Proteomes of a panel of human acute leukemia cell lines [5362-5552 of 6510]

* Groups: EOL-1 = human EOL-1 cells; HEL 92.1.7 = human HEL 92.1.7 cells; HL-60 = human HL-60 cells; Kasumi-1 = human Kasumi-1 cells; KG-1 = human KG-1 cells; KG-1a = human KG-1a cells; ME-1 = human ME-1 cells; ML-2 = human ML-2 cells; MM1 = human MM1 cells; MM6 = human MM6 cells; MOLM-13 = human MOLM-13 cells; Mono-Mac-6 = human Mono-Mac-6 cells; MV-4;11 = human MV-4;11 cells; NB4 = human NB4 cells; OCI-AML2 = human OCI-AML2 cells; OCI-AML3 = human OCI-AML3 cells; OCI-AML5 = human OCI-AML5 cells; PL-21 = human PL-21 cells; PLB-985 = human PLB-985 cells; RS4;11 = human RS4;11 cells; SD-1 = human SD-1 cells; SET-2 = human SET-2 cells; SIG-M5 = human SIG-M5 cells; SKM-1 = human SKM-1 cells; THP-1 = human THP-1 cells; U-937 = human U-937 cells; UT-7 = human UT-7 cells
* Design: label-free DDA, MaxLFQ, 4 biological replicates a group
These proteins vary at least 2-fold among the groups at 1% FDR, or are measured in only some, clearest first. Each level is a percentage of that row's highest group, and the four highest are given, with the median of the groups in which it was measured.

* C1orf122 Uncharacterized protein C1orf122 | SKM-1 (100), UT-7 (93), U-937 (81), SET-2 (71), median of 9 (68)
* CCDC59 Thyroid transcription factor 1-associated protein 26 | SIG-M5 (100), HEL 92.1.7 (100), PLB-985 (92), U-937 (76), median of 27 (58)
* ASDURF ASNSD1 upstream open reading frame protein | KG-1a (100), UT-7 (95), OCI-AML5 (88), NB4 (85), median of 24 (66)
* IKZF3 Zinc finger protein Aiolos | SD-1 (100), SET-2 (23), HEL 92.1.7 (15)
* NSL1 Kinetochore-associated protein NSL1 homolog | RS4;11 (100), OCI-AML2 (90), ML-2 (81), HEL 92.1.7 (72), median of 27 (51)
* MPP7 MAGUK p55 subfamily member 7 | U-937 (100), SET-2 (55), Mono-Mac-6 (53), MM1 (51), median of 10 (47)
* MZT2A Mitotic-spindle organizing protein 2A | THP-1 (100), OCI-AML2 (99), NB4 (85), SKM-1 (82), median of 25 (59)
* TMSB10 Thymosin beta-10 | RS4;11 (100), EOL-1 (91), OCI-AML3 (75), SD-1 (65), median of 11 (51)
* APBB1 Amyloid beta precursor protein binding family B member 1 | OCI-AML2 (100), SKM-1 (32), OCI-AML3 (27), MV-4;11 (23), median of 5 (27)
* N4BP2 NEDD4-binding protein 2 | EOL-1 (100), SD-1 (45), PL-21 (40), MOLM-13 (36), median of 11 (25)
* ELL RNA polymerase II elongation factor ELL | SKM-1 (100), U-937 (86), EOL-1 (81), Mono-Mac-6 (81), median of 27 (70)
* NPR3 Atrial natriuretic peptide receptor 3 | ME-1 (100), Kasumi-1 (6)
* PBX2 Pre-B-cell leukemia transcription factor 2 | MM6 (100), SET-2 (87), ME-1 (86), UT-7 (82), median of 21 (71)
* TTF1 Transcription termination factor 1 | RS4;11 (100), MM6 (20), PLB-985 (19), KG-1 (18), median of 6 (18)
* TMEM106B Transmembrane protein 106B | SET-2 (100), HL-60 (87), OCI-AML3 (77), Mono-Mac-6 (71), median of 24 (44)
* AMMECR1 Nuclear protein AMMECR1 | SET-2 (100), UT-7 (66), PL-21 (52), HEL 92.1.7 (30), median of 7 (30)
* KMT2C Histone-lysine N-methyltransferase 2C | UT-7 (100), PL-21 (69), ME-1 (61), MOLM-13 (59), median of 27 (33)
* MGAT5 Alpha-1,6-mannosylglycoprotein 6-beta-N-acetylglucosaminyltransferase A | HL-60 (100), U-937 (72), Mono-Mac-6 (48), PL-21 (45), median of 10 (34)
* PPP2R5E Serine/threonine-protein phosphatase 2A 56 kDa regulatory subunit epsilon isoform | SD-1 (100), KG-1a (79), ME-1 (77), MM6 (74), median of 27 (62)
* ENY2 Transcription and mRNA export factor ENY2 | OCI-AML2 (100), SD-1 (97), OCI-AML5 (89), RS4;11 (86), median of 26 (65)
* SIRT6 NAD-dependent protein deacylase sirtuin-6 | MV-4;11 (100), MOLM-13 (85), SIG-M5 (81), U-937 (71), median of 26 (54)
* MAN2A2 Alpha-mannosidase 2x | HL-60 (100), UT-7 (65), PL-21 (63), Kasumi-1 (60), median of 21 (42)
* ZFAND5 AN1-type zinc finger protein 5 | OCI-AML3 (100), U-937 (97), OCI-AML2 (79), Mono-Mac-6 (78), median of 19 (59)
* RPL18 Large ribosomal subunit protein eL18 | SD-1 (100), SIG-M5 (89), HEL 92.1.7 (83), MOLM-13 (80), median of 27 (67)
* SIRT1 NAD-dependent protein deacetylase sirtuin-1 | RS4;11 (100), MM1 (93), NB4 (93), MM6 (87), median of 26 (59)
* TMA7 Translation machinery-associated protein 7 | SIG-M5 (100), PL-21 (87), Mono-Mac-6 (67), U-937 (64), median of 26 (43)
* COMMD2 COMM domain-containing protein 2 | EOL-1 (100), SET-2 (98), ME-1 (93), SD-1 (90), median of 27 (67)
* MKLN1 Muskelin | RS4;11 (100), MM6 (88), KG-1 (83), UT-7 (80), median of 27 (62)
* CTCF Transcriptional repressor CTCF | RS4;11 (100), Kasumi-1 (80), KG-1a (79), ML-2 (75), median of 27 (63)
* ARL15 ADP-ribosylation factor-like protein 15 | HEL 92.1.7 (100), OCI-AML5 (32), OCI-AML2 (32), ML-2 (30), median of 16 (22)
* TRERF1 Transcriptional-regulating factor 1 | U-937 (100), MV-4;11 (92), PL-21 (91), MOLM-13 (84), median of 18 (60)
* LST1 Leukocyte-specific transcript 1 protein | SIG-M5 (100), MV-4;11 (91), SKM-1 (61), PL-21 (41), median of 11 (31)
* YBEY Endoribonuclease YbeY | MV-4;11 (100), UT-7 (85), MOLM-13 (81), SIG-M5 (80), median of 16 (54)
* GLE1 mRNA export factor GLE1 | HL-60 (100), KG-1 (80), PLB-985 (68), MV-4;11 (67), median of 27 (55)
* STX6 Syntaxin-6 | MM6 (100), SKM-1 (92), OCI-AML3 (91), PLB-985 (88), median of 25 (71)
* LGALSL Galectin-related protein | HL-60 (100), SKM-1 (57), MM6 (34), PL-21 (33), median of 8 (27)
* TSTD1 Thiosulfate:glutathione sulfurtransferase | KG-1 (100), SD-1 (86), EOL-1 (78), KG-1a (67), median of 12 (37)
* BRD9 Bromodomain-containing protein 9 | NB4 (100), PLB-985 (90), UT-7 (78), EOL-1 (75), median of 23 (52)
* B3GALT6 Beta-1,3-galactosyltransferase 6 | ML-2 (100), KG-1 (83), OCI-AML3 (81), MM1 (80), median of 25 (70)
* PRKD3 Serine/threonine-protein kinase D3 | KG-1a (100), SET-2 (66), NB4 (50), RS4;11 (37), median of 12 (28)
* CHMP3 Charged multivesicular body protein 3 | Mono-Mac-6 (100), PL-21 (87), MM6 (83), UT-7 (76), median of 26 (56)
* MAP1B Microtubule-associated protein 1B | THP-1 (100), HEL 92.1.7 (13)
* GPR107 Protein GPR107 | HL-60 (100), PL-21 (98), SD-1 (90), Mono-Mac-6 (60), median of 24 (42)
* DNAAF10 Dynein axonemal assembly factor 10 | ME-1 (100), KG-1 (89), MV-4;11 (86), HEL 92.1.7 (83), median of 27 (70)
* ACTMAP Actin maturation protease | MV-4;11 (100), MM1 (62), MM6 (57), SKM-1 (47), median of 12 (38)
* PMF1 Polyamine-modulated factor 1 | KG-1a (100), PLB-985 (99), OCI-AML5 (97), SET-2 (94), median of 27 (66)
* VIPAS39 Spermatogenesis-defective protein 39 homolog | ME-1 (100), MM1 (99), EOL-1 (83), SD-1 (82), median of 27 (60)
* CTIF CBP80/20-dependent translation initiation factor | ME-1 (100), SKM-1 (56), PLB-985 (41), OCI-AML5 (33), median of 8 (31)
* SLC15A4 Solute carrier family 15 member 4 | MM1 (100), SIG-M5 (97), MM6 (83), Mono-Mac-6 (70), median of 21 (51)
* HERC5 E3 ISG15--protein ligase HERC5 | EOL-1 (100), PL-21 (86), SKM-1 (85), HL-60 (67), median of 18 (50)
* TAF10 Transcription initiation factor TFIID subunit 10 | Mono-Mac-6 (100), MM6 (100), EOL-1 (90), KG-1 (87), median of 27 (68)
* POLR3F DNA-directed RNA polymerase III subunit RPC6 | ME-1 (100), SET-2 (96), NB4 (86), PL-21 (84), median of 25 (72)
* METTL15 12S rRNA N(4)-cytidine methyltransferase METTL15 | HL-60 (100), MOLM-13 (65), MM1 (59), OCI-AML3 (56), median of 20 (41)
* MED10 Mediator of RNA polymerase II transcription subunit 10 | MM1 (100), MM6 (98), UT-7 (80), EOL-1 (65), median of 27 (50)
* MLF2 Myeloid leukemia factor 2 | NB4 (100), Kasumi-1 (97), PL-21 (87), SIG-M5 (86), median of 26 (54)
* RPAIN RPA-interacting protein | MV-4;11 (100), OCI-AML2 (75), MOLM-13 (72), SIG-M5 (72), median of 22 (50)
* USP16 Ubiquitin carboxyl-terminal hydrolase 16 | UT-7 (100), U-937 (78), Mono-Mac-6 (71), HEL 92.1.7 (67), median of 27 (54)
* MLC1 Membrane protein MLC1 | HL-60 (100), KG-1 (61), KG-1a (55), EOL-1 (54), median of 8 (51)
* KGD4 Alpha-ketoglutarate dehydrogenase component 4 | ML-2 (100), ME-1 (92), THP-1 (84), OCI-AML2 (78), median of 27 (67)
* CLU Clusterin | SET-2 (100), OCI-AML5 (56), HEL 92.1.7 (37), U-937 (18)
* CHST14 Carbohydrate sulfotransferase 14 | MM6 (100), ML-2 (99), Mono-Mac-6 (92), MM1 (84), median of 21 (62)
* CEBPG CCAAT/enhancer-binding protein gamma | THP-1 (100), OCI-AML2 (98), MOLM-13 (80), U-937 (80), median of 16 (61)
* DNAJA4 DnaJ homolog subfamily A member 4 | Mono-Mac-6 (100), MM6 (95), THP-1 (91), ME-1 (70), median of 18 (45)
* UBP1 Upstream-binding protein 1 | MM1 (100), MV-4;11 (95), ME-1 (93), RS4;11 (89), median of 26 (62)
* NRBF2 Nuclear receptor-binding factor 2 | MM1 (100), Kasumi-1 (72), NB4 (67), MOLM-13 (61), median of 26 (48)
* ATAD2B ATPase family AAA domain-containing protein 2B | MM6 (100), OCI-AML5 (98), Mono-Mac-6 (95), RS4;11 (88), median of 27 (64)
* BRAP BRCA1-associated protein | SET-2 (100), NB4 (98), SIG-M5 (95), HEL 92.1.7 (88), median of 27 (68)
* ARFIP2 Arfaptin-2 | SD-1 (100), MM6 (95), Mono-Mac-6 (85), Kasumi-1 (84), median of 27 (63)
* KATNA1 Katanin p60 ATPase-containing subunit A1 | ME-1 (100), KG-1 (91), HL-60 (90), SET-2 (89), median of 27 (69)
* ZFYVE16 Zinc finger FYVE domain-containing protein 16 | Mono-Mac-6 (100), UT-7 (90), MM6 (90), PL-21 (80), median of 21 (59)
* NAF1 H/ACA ribonucleoprotein complex non-core subunit NAF1 | HEL 92.1.7 (100), RS4;11 (83), U-937 (77), SKM-1 (72), median of 27 (52)
* TAF8 Transcription initiation factor TFIID subunit 8 | OCI-AML2 (100), HEL 92.1.7 (100), SET-2 (97), OCI-AML5 (92), median of 26 (76)
* EEF1AKMT1 EEF1A lysine methyltransferase 1 | HL-60 (100), ML-2 (90), PLB-985 (90), MM1 (81), median of 14 (72)
* CD69 Early activation antigen CD69 | KG-1a (100), OCI-AML2 (65), Kasumi-1 (22), KG-1 (18)
* PTGFRN Prostaglandin F2 receptor negative regulator | SKM-1 (100), MV-4;11 (87), HEL 92.1.7 (77), ML-2 (68), median of 16 (46)
* MFNG Beta-1,3-N-acetylglucosaminyltransferase manic fringe | HL-60 (100), PLB-985 (37), EOL-1 (28), SET-2 (25), median of 7 (25)
* MAF1 Repressor of RNA polymerase III transcription MAF1 homolog | MOLM-13 (100), OCI-AML2 (91), KG-1 (89), UT-7 (83), median of 21 (72)
* WDR41 WD repeat-containing protein 41 | MV-4;11 (100), THP-1 (77), MM1 (76), KG-1a (66), median of 23 (48)
* MEAF6 Chromatin modification-related protein MEAF6 | OCI-AML5 (100), NB4 (100), RS4;11 (99), PL-21 (94), median of 27 (73)
* HEATR6 HEAT repeat-containing protein 6 | Kasumi-1 (100), Mono-Mac-6 (91), ME-1 (91), MM6 (84), median of 23 (68)
* RAD51 DNA repair protein RAD51 homolog 1 | HL-60 (100), U-937 (82), PLB-985 (76), SKM-1 (68), median of 18 (54)
* RSBN1L Lysine-specific demethylase RSBN1L | SET-2 (100), RS4;11 (98), SKM-1 (80), NB4 (76), median of 27 (59)
* CD72 B-cell differentiation antigen CD72 | RS4;11 (100), MM1 (17)
* PAXIP1 PAX-interacting protein 1 | RS4;11 (100), SD-1 (94), SIG-M5 (84), PL-21 (82), median of 27 (60)
* TDP1 Tyrosyl-DNA phosphodiesterase 1 | MM6 (100), MV-4;11 (87), OCI-AML3 (85), SIG-M5 (84), median of 27 (71)
* NUFIP1 FMR1-interacting protein NUFIP1 | PLB-985 (100), KG-1 (80), SD-1 (75), NB4 (72), median of 22 (58)
* ATF7 Cyclic AMP-dependent transcription factor ATF-7 | MM1 (100), ML-2 (98), RS4;11 (96), THP-1 (77), median of 22 (53)
* CLSPN Claspin | SET-2 (100), THP-1 (90), RS4;11 (79), UT-7 (77), median of 20 (53)
* DERL1 Derlin-1 | MOLM-13 (100), KG-1 (85), KG-1a (81), HEL 92.1.7 (75), median of 27 (44)
* DDX19B ATP-dependent RNA helicase DDX19B | SET-2 (100), NB4 (87), PLB-985 (73), THP-1 (69), median of 18 (54)
* MMP9 Matrix metalloproteinase-9 | NB4 (100), SET-2 (13)
* MSL1 Male-specific lethal 1 homolog | NB4 (100), KG-1a (82), THP-1 (80), SKM-1 (79), median of 27 (64)
* CCDC88A Girdin | Mono-Mac-6 (100), SIG-M5 (100), MM6 (95), UT-7 (94), median of 27 (79)
* PRXL2B Prostamide/prostaglandin F synthase | ME-1 (100), U-937 (80), UT-7 (53), KG-1 (52), median of 12 (46)
* TAF5 Transcription initiation factor TFIID subunit 5 | ME-1 (100), PL-21 (97), SKM-1 (94), RS4;11 (85), median of 27 (65)
* FBXO30 F-box only protein 30 | UT-7 (100), MM6 (65), OCI-AML3 (63), OCI-AML5 (60), median of 26 (47)
* CNRIP1 CB1 cannabinoid receptor-interacting protein 1 | SET-2 (100), UT-7 (100), HEL 92.1.7 (66), ME-1 (16)
* ARHGEF40 Rho guanine nucleotide exchange factor 40 | MM1 (100), OCI-AML3 (61), ML-2 (56), NB4 (49), median of 20 (26)
* TAF7 Transcription initiation factor TFIID subunit 7 | U-937 (100), Kasumi-1 (86), RS4;11 (85), ME-1 (78), median of 26 (59)
* NCK2 Cytoplasmic protein NCK2 | MOLM-13 (100), THP-1 (96), SD-1 (88), NB4 (86), median of 22 (59)
* RAB23 Ras-related protein Rab-23 | HEL 92.1.7 (100), KG-1a (64), THP-1 (39), MM6 (37), median of 12 (31)
* FBXO28 F-box only protein 28 | SKM-1 (100), OCI-AML2 (61), KG-1 (59), MM6 (58), median of 11 (37)
* PPP1R3D Protein phosphatase 1 regulatory subunit 3D | SKM-1 (100), PL-21 (82), OCI-AML5 (80), NB4 (76), median of 12 (47)
* NFIX Nuclear factor 1 X-type | SET-2 (100), ME-1 (70), OCI-AML5 (65), UT-7 (51), median of 15 (38)
* MNAT1 CDK-activating kinase assembly factor MAT1 | UT-7 (100), PLB-985 (88), MM6 (79), SIG-M5 (74), median of 27 (67)
* MICAL3 [F-actin]-monooxygenase MICAL3 | SD-1 (100), HEL 92.1.7 (82), SET-2 (82), UT-7 (65), median of 12 (43)
* BAG4 BAG family molecular chaperone regulator 4 | KG-1 (100), OCI-AML2 (94), ME-1 (93), KG-1a (86), median of 27 (66)
* KHDRBS3 KH domain-containing, RNA-binding, signal transduction-associated protein 3 | SKM-1 (100), OCI-AML5 (54), Kasumi-1 (51), SIG-M5 (31), median of 5 (51)
* LPCAT4 Lysophospholipid acyltransferase LPCAT4 | ME-1 (100), OCI-AML2 (83), HL-60 (81), Kasumi-1 (79), median of 23 (52)
* MRM2 rRNA methyltransferase 2, mitochondrial | SD-1 (100), ML-2 (83), OCI-AML5 (68), OCI-AML3 (56), median of 20 (44)
* WDR6 tRNA (34-2'-O)-methyltransferase regulator WDR6 | Kasumi-1 (100), OCI-AML5 (99), NB4 (98), MM6 (97), median of 27 (71)
* MAPK1IP1L MAPK-interacting and spindle-stabilizing protein-like | KG-1a (100), MV-4;11 (67), RS4;11 (46), NB4 (45), median of 11 (41)
* CDA Cytidine deaminase | U-937 (100), OCI-AML2 (69), OCI-AML3 (53), SKM-1 (33), median of 5 (53)
* PHF14 PHD finger protein 14 | SD-1 (100), RS4;11 (95), MV-4;11 (92), SET-2 (91), median of 27 (75)
* PDXP Chronophin | MV-4;11 (100), KG-1 (95), Kasumi-1 (91), EOL-1 (89), median of 27 (69)
* AGFG2 Arf-GAP domain and FG repeat-containing protein 2 | RS4;11 (100), UT-7 (40), OCI-AML3 (34), SKM-1 (23), median of 5 (34)
* KLF13 Krueppel-like factor 13 | EOL-1 (100), ML-2 (97), OCI-AML2 (91), OCI-AML5 (90), median of 21 (67)
* ANTXR2 Anthrax toxin receptor 2 | ME-1 (100), MM6 (95), U-937 (94), SET-2 (69), median of 17 (52)
* ALS2 Alsin | OCI-AML5 (100), ME-1 (88), HL-60 (51), MM1 (33), median of 9 (33)
* NIBAN3 Protein Niban 3 | RS4;11 (100), SD-1 (22)
* SASH1 SAM and SH3 domain-containing protein 1 | MM6 (100), MOLM-13 (99), SIG-M5 (86), OCI-AML2 (76), median of 9 (54)
* TPRKB EKC/KEOPS complex subunit TPRKB | PL-21 (100), HL-60 (96), SD-1 (95), EOL-1 (94), median of 27 (75)
* PTGR1 Prostaglandin reductase 1 | Mono-Mac-6 (100), THP-1 (82), MM6 (59), MM1 (50), median of 10 (47)
* P2RX4 P2X purinoceptor 4 | MOLM-13 (100), MM1 (95), OCI-AML2 (66), ML-2 (57), median of 11 (47)
* GTF2H4 General transcription factor IIH subunit 4 | HL-60 (100), KG-1 (75), Kasumi-1 (66), NB4 (56), median of 27 (46)
* LENG8 Leukocyte receptor cluster member 8 | MV-4;11 (100), SIG-M5 (82), HEL 92.1.7 (77), MOLM-13 (75), median of 26 (51)
* C3orf38 Uncharacterized protein C3orf38 | RS4;11 (100), MM6 (75), THP-1 (68), MOLM-13 (67), median of 24 (48)
* IQCB1 IQ calmodulin-binding motif-containing protein 1 | RS4;11 (100), OCI-AML2 (73), UT-7 (72), PLB-985 (65), median of 18 (48)
* HINT3 Adenosine 5'-monophosphoramidase HINT3 | MOLM-13 (100), HL-60 (92), MM6 (78), SET-2 (75), median of 27 (58)
* PSMC3IP Homologous-pairing protein 2 homolog | THP-1 (100), RS4;11 (81), HL-60 (56), SIG-M5 (53), median of 15 (41)
* CMTM5 CKLF-like MARVEL transmembrane domain-containing protein 5 | HEL 92.1.7 (100), SET-2 (84), UT-7 (27)
* C19orf47 Uncharacterized protein C19orf47 | KG-1a (100), UT-7 (86), U-937 (65), SD-1 (64), median of 21 (48)
* SAC3D1 SAC3 domain-containing protein 1 | KG-1a (100), NB4 (67), MM6 (65), KG-1 (57), median of 12 (45)
* UBE2R2 Ubiquitin-conjugating enzyme E2 R2 | EOL-1 (100), OCI-AML3 (84), NB4 (84), ME-1 (82), median of 27 (65)
* FIGNL1 Fidgetin-like protein 1 | THP-1 (100), U-937 (97), HL-60 (93), KG-1 (90), median of 22 (57)
* EPSTI1 Epithelial-stromal interaction protein 1 | SET-2 (100), EOL-1 (95), MM6 (93), KG-1 (70), median of 6 (70)
* RPS6KB2 Ribosomal protein S6 kinase beta-2 | KG-1a (100), PLB-985 (77), SIG-M5 (77), NB4 (74), median of 26 (56)
* INTS10 Integrator complex subunit 10 | NB4 (100), ME-1 (98), HL-60 (92), EOL-1 (90), median of 27 (70)
* AFF1 AF4/FMR2 family member 1 | RS4;11 (100), OCI-AML2 (95), MV-4;11 (69), UT-7 (61), median of 16 (46)
* NT5DC3 5'-nucleotidase domain-containing protein 3 | HL-60 (100), NB4 (89), U-937 (74), OCI-AML2 (69), median of 15 (54)
* RBCK1 RanBP-type and C3HC4-type zinc finger-containing protein 1 | Kasumi-1 (100), KG-1a (71), MOLM-13 (64), Mono-Mac-6 (62), median of 24 (46)
* UBE2A Ubiquitin-conjugating enzyme E2 A | U-937 (100), UT-7 (82), OCI-AML5 (72), Mono-Mac-6 (69), median of 26 (49)
* SPRY2 Protein sprouty homolog 2 | PL-21 (100), OCI-AML3 (44), MM6 (44), RS4;11 (39), median of 9 (38)
* HEMK2 Methyltransferase HEMK2 | Mono-Mac-6 (100), SKM-1 (99), OCI-AML3 (83), HEL 92.1.7 (80), median of 17 (54)
* KRIT1 Krev interaction trapped protein 1 | ME-1 (100), NB4 (91), KG-1a (90), SD-1 (83), median of 19 (55)
* MAD2L1BP MAD2L1-binding protein | OCI-AML2 (100), U-937 (88), EOL-1 (74), HL-60 (72), median of 24 (63)
* TAF6 Transcription initiation factor TFIID subunit 6 | RS4;11 (100), NB4 (100), ME-1 (94), SKM-1 (94), median of 27 (71)
* ALG10/ALG10B Dol-P-Glc:Glc(2)Man(9)GlcNAc(2)-PP-Dol alpha-1,2-glucosyltransferase | HL-60 (100), MOLM-13 (83), ML-2 (81), UT-7 (79), median of 22 (54)
* MPHOSPH6 M-phase phosphoprotein 6 | SKM-1 (100), SIG-M5 (86), OCI-AML2 (83), MV-4;11 (76), median of 23 (66)
* SPPL2B Signal peptide peptidase-like 2B | ML-2 (100), KG-1a (91), HL-60 (80), MM1 (71), median of 12 (58)
* ZNF668 Zinc finger protein 668 | RS4;11 (100), MOLM-13 (61), SD-1 (55), PLB-985 (49), median of 19 (36)
* ABL1 Tyrosine-protein kinase ABL1 | EOL-1 (100), OCI-AML3 (68), UT-7 (63), SKM-1 (60), median of 14 (48)
* DCP2 m7GpppN-mRNA hydrolase | THP-1 (100), PLB-985 (83), Kasumi-1 (77), PL-21 (74), median of 27 (61)
* PPIC Peptidyl-prolyl cis-trans isomerase C | THP-1 (100), UT-7 (15)
* RAB38 Ras-related protein Rab-38 | SET-2 (100), HEL 92.1.7 (85), UT-7 (65), ME-1 (54), median of 9 (51)
* RAD54B DNA repair and recombination protein RAD54B | KG-1 (100), U-937 (65), HL-60 (61), ML-2 (50), median of 22 (35)
* MRPS33 Small ribosomal subunit protein mS33 | HL-60 (100), SIG-M5 (83), SKM-1 (79), ME-1 (78), median of 24 (56)
* SMG7 Nonsense-mediated mRNA decay factor SMG7 | UT-7 (100), OCI-AML3 (77), HEL 92.1.7 (74), SD-1 (70), median of 27 (55)
* LSM12 Protein LSM12 | UT-7 (100), MM6 (100), SET-2 (91), SD-1 (90), median of 27 (63)
* CAMSAP1 Calmodulin-regulated spectrin-associated protein 1 | HL-60 (100), PL-21 (84), SKM-1 (74), MM1 (69), median of 26 (46)
* TRAPPC1 Trafficking protein particle complex subunit 1 | THP-1 (100), MM1 (99), HL-60 (98), SET-2 (97), median of 27 (67)
* PTK7 Inactive tyrosine-protein kinase 7 | RS4;11 (100), Kasumi-1 (94), THP-1 (72), SD-1 (69), median of 6 (69)
* SIRT3 NAD-dependent protein deacetylase sirtuin-3, mitochondrial | KG-1 (100), OCI-AML3 (87), ME-1 (84), HL-60 (82), median of 20 (63)
* SLC25A10 Mitochondrial dicarboxylate carrier | HL-60 (100), Kasumi-1 (44), THP-1 (40), PLB-985 (38), median of 12 (35)
* PITX1 Pituitary homeobox 1 | MV-4;11 (100), OCI-AML2 (59), PLB-985 (23)
* ASB6 Ankyrin repeat and SOCS box protein 6 | UT-7 (100), MM6 (66), PLB-985 (46), U-937 (45), median of 15 (35)
* PIAS1 E3 SUMO-protein ligase PIAS1 | SET-2 (100), ML-2 (94), MM6 (89), OCI-AML3 (88), median of 27 (73)
* TNRC6B Trinucleotide repeat-containing gene 6B protein | RS4;11 (100), SET-2 (97), KG-1a (77), MOLM-13 (74), median of 25 (53)
* TRAPPC6B Trafficking protein particle complex subunit 6B | SET-2 (100), MM6 (81), Mono-Mac-6 (69), UT-7 (66), median of 22 (43)
* EP300 Histone acetyltransferase p300 | THP-1 (100), ML-2 (95), SKM-1 (92), MM6 (87), median of 27 (75)
* HLCS Biotin--protein ligase | UT-7 (100), SET-2 (81), HEL 92.1.7 (78), Mono-Mac-6 (74), median of 16 (51)
* PATZ1 POZ-, AT hook-, and zinc finger-containing protein 1 | RS4;11 (100), ME-1 (97), PLB-985 (85), EOL-1 (81), median of 27 (61)
* HELB DNA helicase B | OCI-AML2 (100), HEL 92.1.7 (61), Mono-Mac-6 (52), SIG-M5 (51), median of 12 (45)
* ACYP2 Acylphosphatase-2 | ME-1 (100), SKM-1 (96), U-937 (83), NB4 (80), median of 23 (55)
* CDK5RAP2 CDK5 regulatory subunit-associated protein 2 | MM6 (100), HL-60 (83), RS4;11 (82), SKM-1 (78), median of 26 (59)
* VPS26C Vacuolar protein sorting-associated protein 26C | Mono-Mac-6 (100), MM1 (98), MM6 (97), OCI-AML5 (87), median of 24 (73)
* NDUFAF5 Arginine-hydroxylase NDUFAF5, mitochondrial | HL-60 (100), ME-1 (66), SKM-1 (56), MM1 (51), median of 12 (45)
* PACC1 Proton-activated chloride channel | OCI-AML5 (100), EOL-1 (98), OCI-AML2 (94), KG-1 (75), median of 25 (55)
* BRAF Serine/threonine-protein kinase B-raf | OCI-AML3 (100), Kasumi-1 (95), RS4;11 (92), Mono-Mac-6 (68), median of 26 (47)
* AP5Z1 AP-5 complex subunit zeta-1 | Mono-Mac-6 (100), ML-2 (99), PL-21 (93), U-937 (89), median of 27 (67)
* TSSC4 U5 small nuclear ribonucleoprotein TSSC4 | RS4;11 (100), MM6 (93), EOL-1 (86), SD-1 (85), median of 25 (66)
* NUDT18 8-oxo-dGDP phosphatase NUDT18 | OCI-AML3 (100), ML-2 (70), OCI-AML2 (60), SD-1 (58), median of 12 (53)
* HMG20B SWI/SNF-related matrix-associated actin-dependent regulator of chromatin subfamily E member 1-related | MV-4;11 (100), HL-60 (95), OCI-AML2 (93), KG-1a (87), median of 25 (75)
* DOCK6 Dedicator of cytokinesis protein 6 | MV-4;11 (100), OCI-AML3 (58), EOL-1 (22), Kasumi-1 (19), median of 5 (22)
* MTSS2 Protein MTSS 2 | NB4 (100), PLB-985 (38), KG-1 (29), Kasumi-1 (28), median of 6 (28)
* COG8 Conserved oligomeric Golgi complex subunit 8 | ML-2 (100), HL-60 (98), THP-1 (86), PLB-985 (80), median of 25 (51)
* VMA22 Vacuolar ATPase assembly protein VMA22 | Mono-Mac-6 (100), NB4 (98), MM6 (95), SKM-1 (83), median of 26 (62)
* ZNF691 Zinc finger protein 691 | HEL 92.1.7 (100), RS4;11 (79), THP-1 (74), SET-2 (54), median of 13 (43)
* TMEM222 Transmembrane protein 222 | HL-60 (100), KG-1a (70), UT-7 (61), ME-1 (60), median of 15 (49)
* GMEB2 Glucocorticoid modulatory element-binding protein 2 | NB4 (100), KG-1a (95), THP-1 (88), Kasumi-1 (84), median of 27 (59)
* CHST11 Carbohydrate sulfotransferase 11 | NB4 (100), OCI-AML5 (60), KG-1 (60), PLB-985 (48), median of 14 (43)